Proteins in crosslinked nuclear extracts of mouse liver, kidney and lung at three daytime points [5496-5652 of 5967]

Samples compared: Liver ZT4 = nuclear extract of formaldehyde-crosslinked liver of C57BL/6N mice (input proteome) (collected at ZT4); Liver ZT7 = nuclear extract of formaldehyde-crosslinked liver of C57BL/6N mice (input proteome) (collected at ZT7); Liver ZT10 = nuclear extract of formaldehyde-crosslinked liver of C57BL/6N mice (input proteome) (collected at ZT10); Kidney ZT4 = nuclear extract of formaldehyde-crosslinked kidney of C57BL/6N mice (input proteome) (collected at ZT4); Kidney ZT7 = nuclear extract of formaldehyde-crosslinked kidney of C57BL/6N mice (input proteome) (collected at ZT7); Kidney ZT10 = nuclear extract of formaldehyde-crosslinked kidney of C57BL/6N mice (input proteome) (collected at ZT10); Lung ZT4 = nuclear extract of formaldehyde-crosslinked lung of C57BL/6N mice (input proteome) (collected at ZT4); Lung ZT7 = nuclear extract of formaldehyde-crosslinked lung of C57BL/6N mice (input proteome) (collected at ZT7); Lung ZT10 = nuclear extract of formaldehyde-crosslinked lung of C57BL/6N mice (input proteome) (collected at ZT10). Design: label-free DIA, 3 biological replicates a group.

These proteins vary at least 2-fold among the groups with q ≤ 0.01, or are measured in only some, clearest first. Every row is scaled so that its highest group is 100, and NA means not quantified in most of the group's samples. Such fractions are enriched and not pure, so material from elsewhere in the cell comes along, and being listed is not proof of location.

Symbol	Protein	Liver ZT4	Liver ZT7	Liver ZT10	Kidney ZT4	Kidney ZT7	Kidney ZT10	Lung ZT4	Lung ZT7	Lung ZT10
Nob1	RNA-binding protein NOB1	64	100	80	75	58	68	52	42	73
Smad4	Mothers against decapentaplegic homolog 4	45	47	60	72	60	72	100	81	66
Serpinb5	Serpin B5	NA	NA	NA	NA	NA	NA	38	NA	100
Dhx40	Probable ATP-dependent RNA helicase DHX40	NA	86	95	38	52	100	53	59	82
Sh3bp2	SH3 domain-binding protein 2	71	86	100	35	59	48	NA	NA	NA
Pheta2	Sesquipedalian-2	NA	NA	NA	NA	45	NA	89	85	100
Pgrmc2	Membrane-associated progesterone receptor component 2	88	46	74	65	54	44	79	100	76
Erich3	Glutamate rich 3	40	34	NA	38	40	NA	100	100	78
Api5	Apoptosis inhibitor 5	100	90	75	49	68	56	78	74	76
Tigar	Fructose-2,6-bisphosphatase TIGAR	63	64	100	53	59	75	72	58	44
FAM120A	Constitutive coactivator of PPAR-gamma-like protein 1	72	86	100	47	54	70	43	40	49
Qars1	Glutamine--tRNA ligase	67	89	100	40	54	81	47	43	48
Arpc4	Actin-related protein 2/3 complex subunit 4	38	72	55	38	39	100	63	75	64
Lipg	Endothelial lipase	NA	41	NA	NA	100	NA	45	43	60
Copb2	Coatomer subunit beta'	59	91	100	35	50	86	50	51	53
Nsun6	tRNA (cytosine(72)-C(5))-methyltransferase NSUN6	NA	NA	58	41	44	50	87	100	78
Ptpn13	Tyrosine-protein phosphatase non-receptor type 13	NA	NA	NA	53	68	100	50	48	71
Nemf	Ribosome quality control complex subunit NEMF	84	86	100	50	55	52	60	54	73
Exoc4	Exocyst complex component 4	36	55	45	55	70	100	72	67	96
Tollip	Toll-interacting protein	49	47	49	81	73	49	83	100	87
Bbs2	BBSome complex member BBS2	NA	NA	NA	38	53	100	60	NA	NA
Epm2aip1	EPM2A-interacting protein 1	73	99	100	43	47	74	37	38	50
Casr	Extracellular calcium-sensing receptor	NA	NA	NA	86	64	100	NA	NA	NA
Sh3bp5	SH3 domain-binding protein 5	NA	36	NA	92	100	92	79	68	67
Ppm1g	Protein phosphatase 1G	56	40	66	56	69	44	94	100	62
Syne3	Nesprin-3	39	44	54	89	100	87	86	61	97
Gpatch1	G patch domain-containing protein 1	100	88	50	83	90	59	59	38	51
Cdc37	Hsp90 co-chaperone Cdc37	40	39	84	64	71	63	96	100	79
Snx15	Sorting nexin-15	39	46	43	100	86	55	76	78	56
Ostf1	Osteoclast-stimulating factor 1	48	48	35	100	83	52	81	83	61
Zfp36l2	mRNA decay activator protein ZFP36L2	67	35	NA	100	100	77	NA	NA	NA
Cwc27	Spliceosome-associated protein CWC27 homolog	79	100	45	64	62	44	53	46	45
Nup58	Nucleoporin p58/p45	94	99	45	92	100	43	52	70	65
Jam3	Junctional adhesion molecule C	NA	NA	NA	100	67	48	62	59	37
Ercc4	DNA repair endonuclease XPF	45	48	44	50	65	100	85	69	83
Ppox	Protoporphyrinogen oxidase	71	65	100	36	40	90	40	39	46
Erp44	Endoplasmic reticulum resident protein 44	76	68	66	77	54	40	86	100	54
Prtn3	Myeloblastin	NA	NA	NA	NA	NA	NA	86	100	31
Mtmr6	Phosphatidylinositol-3,5-bisphosphate 3-phosphatase MTMR6	NA	36	34	70	84	100	88	71	100
Srpk2	SRSF protein kinase 2	51	47	75	43	40	100	72	76	73
Samd4a	Protein Smaug homolog 1	NA	NA	NA	NA	42	NA	100	91	81
Osbpl2	Oxysterol-binding protein-related protein 2	35	NA	NA	46	59	67	91	100	77
Prkag2	5'-AMP-activated protein kinase subunit gamma-2	58	NA	75	100	87	87	39	NA	NA
Alg1	Chitobiosyldiphosphodolichol beta-mannosyltransferase	35	48	50	52	42	99	84	82	100
Ipo8	Importin-8	59	100	99	36	44	74	40	45	53
Fam91a1	Protein FAM91A1	57	77	76	39	55	100	80	73	83
Ppp4r1	Serine/threonine-protein phosphatase 4 regulatory subunit 1	50	61	90	46	71	66	76	100	92
Oma1	Metalloendopeptidase OMA1, mitochondrial	53	NA	61	50	40	100	51	57	54
Kcnj1	ATP-sensitive inward rectifier potassium channel 1	NA	NA	NA	49	38	100	NA	NA	NA
Sidt2	SID1 transmembrane family member 2	84	64	100	40	NA	63	71	69	68
Trappc5	Trafficking protein particle complex subunit 5	36	45	53	54	61	100	80	72	93
IntS13	Integrator complex subunit 13	97	100	77	43	71	72	50	48	60
Sec22a	Vesicle-trafficking protein SEC22a	37	64	NA	48	48	100	54	36	60
Nup155	Nuclear pore complex protein Nup155	81	100	68	44	55	67	47	36	63
Shroom4	Protein Shroom4	NA	NA	NA	60	100	50	74	63	94
Mta1	Metastasis-associated protein MTA1	43	67	42	34	48	71	62	59	100
Znf207	BUB3-interacting and GLEBS motif-containing protein ZNF207	100	86	55	67	66	37	54	65	63
Mtres1	Mitochondrial transcription rescue factor 1	71	38	52	100	76	52	58	35	NA
Gnl3	Guanine nucleotide-binding protein-like 3	100	83	72	44	66	40	55	53	80
Mmp9	Matrix metalloproteinase-9	NA	NA	NA	NA	NA	NA	100	96	47
Emx1	Homeobox protein EMX1	NA	NA	NA	100	67	46	NA	NA	NA
Mgat2	Alpha-1,6-mannosyl-glycoprotein 2-beta-N-acetylglucosaminyltransferase	41	41	66	37	51	100	46	59	39
Wdr18	WD repeat-containing protein 18	64	100	56	37	45	67	37	35	45
Madd	MAP kinase-activating death domain protein	39	60	69	NA	41	77	97	92	100
Zmat2	Zinc finger matrin-type protein 2	80	100	46	61	74	43	40	43	50
Acbd6	Acyl-CoA-binding domain-containing protein 6	37	54	37	100	98	60	58	64	50
Nup188	Nucleoporin NUP188	52	100	60	35	51	89	42	37	70
Zmym2	Zinc finger MYM-type protein 2	61	45	NA	42	52	74	66	66	100
Tyk2	Non-receptor tyrosine-protein kinase TYK2	50	100	59	NA	39	41	68	70	84
Fuca2	Plasma alpha-L-fucosidase	NA	NA	NA	79	63	100	NA	39	NA
Cpsf4	Cleavage and polyadenylation specificity factor subunit 4	78	87	54	99	100	73	64	51	49
Pxk	PX domain-containing protein kinase-like protein	39	41	38	43	65	100	59	63	61
Spryd7	SPRY domain-containing protein 7	77	68	100	81	62	76	44	96	48
Gga1	ADP-ribosylation factor-binding protein GGA1	50	43	54	89	100	72	80	86	68
Etf1	Eukaryotic peptide chain release factor subunit 1	70	87	100	44	53	72	42	43	43
Mtap	S-methyl-5'-thioadenosine phosphorylase	46	45	99	61	59	100	62	89	56
Gtf3c4	General transcription factor 3C polypeptide 4	71	81	70	43	51	100	47	35	53
Tfeb	Transcription factor EB	44	60	61	100	80	58	80	61	60
Baz1b	Tyrosine-protein kinase BAZ1B	93	98	68	45	85	69	74	52	100
Dnm2	Dynamin-2	42	53	57	47	61	77	87	75	100
Vps39	Vam6/Vps39-like protein	47	61	81	36	49	88	77	63	100
Zgpat	Zinc finger CCCH-type with G patch domain-containing protein	94	65	48	71	100	60	44	48	51
Wnk4	Serine/threonine-protein kinase WNK4	NA	NA	NA	52	64	100	NA	86	50
Znf148	Zinc finger protein 148	67	93	42	100	89	50	54	48	50
Lhx5/Lhx1	LIM/homeobox protein Lhx5	65	61	100	39	38	NA	NA	NA	41
Slc30a6	Zinc transporter 6	NA	49	66	50	64	100	45	36	39
Prrc1	Protein PRRC1	49	39	100	58	54	62	65	80	37
Slc38a10	Solute carrier family 38 member 10	92	51	67	50	52	62	85	92	100
Plcl1	Inactive phospholipase C-like protein 1	NA	NA	NA	NA	43	100	88	67	80
Rps6kb2	Ribosomal protein S6 kinase beta-2	62	100	88	62	62	64	49	36	51
Klf13	Krueppel-like factor 13	90	100	77	48	55	40	92	85	89
Rab10	Ras-related protein Rab-10	56	43	63	48	36	81	100	85	84
Ints14	Integrator complex subunit 14	76	100	73	35	53	62	56	41	52
Hnrnpk	Heterogeneous nuclear ribonucleoprotein K	92	100	45	86	81	43	46	50	52
Lrrn4	Leucine-rich repeat neuronal protein 4	NA	NA	NA	NA	NA	NA	92	100	56
Ciao2b	Cytosolic iron-sulfur assembly component 2B	100	78	63	91	74	40	58	54	45
Clcnka	Chloride channel protein ClC-Ka	NA	NA	NA	74	44	100	50	70	NA
Psmd9	26S proteasome non-ATPase regulatory subunit 9	84	62	94	100	83	52	58	66	42
Supt16h	FACT complex subunit SPT16	85	98	91	38	51	77	62	56	100
Khdrbs1	KH domain-containing, RNA-binding, signal transduction-associated protein 1	69	84	40	95	100	68	55	55	62
Smndc1	Survival of motor neuron-related-splicing factor 30	100	100	40	92	91	35	63	57	69
Eif4a1	Eukaryotic initiation factor 4A-I	40	73	100	38	52	53	43	42	38
Pdcl	Phosducin-like protein	62	62	73	45	39	49	74	100	64
Mpig6b	Megakaryocyte and platelet inhibitory receptor G6b	NA	NA	NA	NA	NA	NA	55	100	71
Vps16	Vacuolar protein sorting-associated protein 16 homolog	40	68	54	56	61	99	82	70	100
Cyp24a1	1,25-dihydroxyvitamin D(3) 24-hydroxylase, mitochondrial	NA	NA	NA	37	60	100	NA	NA	NA
Gak	Cyclin-G-associated kinase	53	61	66	85	85	100	56	47	63
Slc9a3	Sodium/hydrogen exchanger 3	100	NA	NA	10	15	23	NA	NA	NA
Grwd1	Glutamate-rich WD repeat-containing protein 1	80	100	80	76	90	53	52	48	46
Ube2f	NEDD8-conjugating enzyme UBE2F	53	52	65	100	92	45	60	62	45
Ranbp1	Ran-specific GTPase-activating protein	54	37	55	100	71	50	85	95	67
Btaf1	B-TFIID TATA-box binding protein associated factor 1	44	65	96	52	67	100	60	46	65
Sema6a	Semaphorin-6A	NA	NA	NA	73	100	44	58	54	39
Ndc1	Nucleoporin NDC1	39	76	65	55	47	100	44	49	63
Riok1	Serine/threonine-protein kinase RIO1	NA	66	97	38	42	36	100	82	83
Sox13	Transcription factor SOX-13	NA	44	NA	76	74	41	71	73	100
Irf9	Interferon regulatory factor 9	54	52	100	36	52	NA	68	91	70
Man2a2	Alpha-mannosidase 2x	NA	NA	NA	NA	NA	40	100	69	62
Akap11	A kinase (PRKA) anchor protein 11	91	76	68	83	67	71	100	46	90
Tlcd2	TLC domain-containing protein 2	31	76	100	NA	NA	NA	NA	NA	NA
Myot	Myotilin	NA	NA	NA	NA	NA	NA	100	NA	11
Slco1a6	Solute carrier organic anion transporter family member 1A6	99	NA	NA	41	60	100	NA	NA	NA
Col6a6	Collagen alpha-6(VI) chain	NA	NA	NA	46	40	NA	100	38	67
Kcnj16	Inward rectifier potassium channel 16	NA	NA	NA	43	39	100	NA	NA	NA
Bsg	Basigin	97	45	81	86	100	67	78	83	43
Atn1	Atrophin-1	94	79	50	100	93	69	56	47	55
Cpsf2	Cleavage and polyadenylation specificity factor subunit 2	73	100	60	42	54	61	37	43	47
Arf6	ADP-ribosylation factor 6	56	100	89	90	47	92	77	100	87
Gimap9	GTPase IMAP family member 9	NA	NA	NA	64	41	63	100	95	79
Chka	Choline kinase alpha	64	98	100	36	60	68	61	56	NA
Apom	Apolipoprotein M	100	77	93	87	36	NA	90	96	68
Cnot7	CCR4-NOT transcription complex subunit 7	49	63	71	69	68	59	97	75	100
Pcyox1	Prenylcysteine oxidase 1	82	58	79	55	45	85	71	100	54
Akt1s1	Proline-rich AKT1 substrate 1	79	82	83	100	93	46	57	51	50
Folr1	Folate receptor alpha	NA	NA	NA	100	67	42	NA	NA	NA
Acyp2	Acylphosphatase-2	NA	NA	56	100	65	41	41	43	NA
Pkn2	Serine/threonine-protein kinase N2	43	60	66	60	68	100	85	82	92
Abraxas1	BRCA1-A complex subunit Abraxas 1	93	95	47	65	79	71	100	70	98
Cert1	Ceramide transfer protein	44	46	90	76	88	92	100	100	77
Med20	Mediator of RNA polymerase II transcription subunit 20	NA	100	42	49	76	52	69	59	72
Ap2b1	AP-2 complex subunit beta	52	54	77	37	60	79	90	81	100
Tm2d2	TM2 domain-containing protein 2	NA	NA	NA	49	51	63	100	98	66
Rbm12b2	RNA-binding protein 12B-B	92	100	84	49	71	68	89	40	82
Tlk2	Serine/threonine-protein kinase tousled-like 2	81	100	49	43	56	80	61	63	44
Brd4	Bromodomain-containing protein 4	80	100	40	80	85	44	52	52	69
Nos1ap	Carboxyl-terminal PDZ ligand of neuronal nitric oxide synthase protein	47	72	41	92	100	68	62	69	77
Ubap2l	Ubiquitin-associated protein 2-like	98	97	72	97	100	40	71	74	76
Mbnl2	Muscleblind-like protein 2	51	72	39	100	89	55	52	51	54
Sap130	Histone deacetylase complex subunit SAP130	100	97	45	95	83	44	82	78	95
Acnat2	Acyl-coenzyme A amino acid N-acyltransferase 2	44	25	91	38	55	100	NA	NA	NA
Nup88	Nuclear pore complex protein Nup88	90	100	65	69	76	72	57	42	68
Pde8b	High affinity cAMP-specific and IBMX-insensitive 3',5'-cyclic phosphodiesterase 8B	NA	NA	NA	NA	NA	NA	62	82	100
Ppwd1	Peptidylprolyl isomerase domain and WD repeat-containing protein 1	55	100	85	43	51	80	59	58	85
Gmds	GDP-mannose 4,6 dehydratase	NA	NA	NA	NA	39	100	63	55	56
Pbdc1	Protein PBDC1	40	NA	55	73	53	40	76	100	84
Thyn1	Thymocyte nuclear protein 1	94	76	61	100	73	50	42	46	48
Eif4a3	Eukaryotic initiation factor 4A-III	66	100	66	69	64	94	41	40	63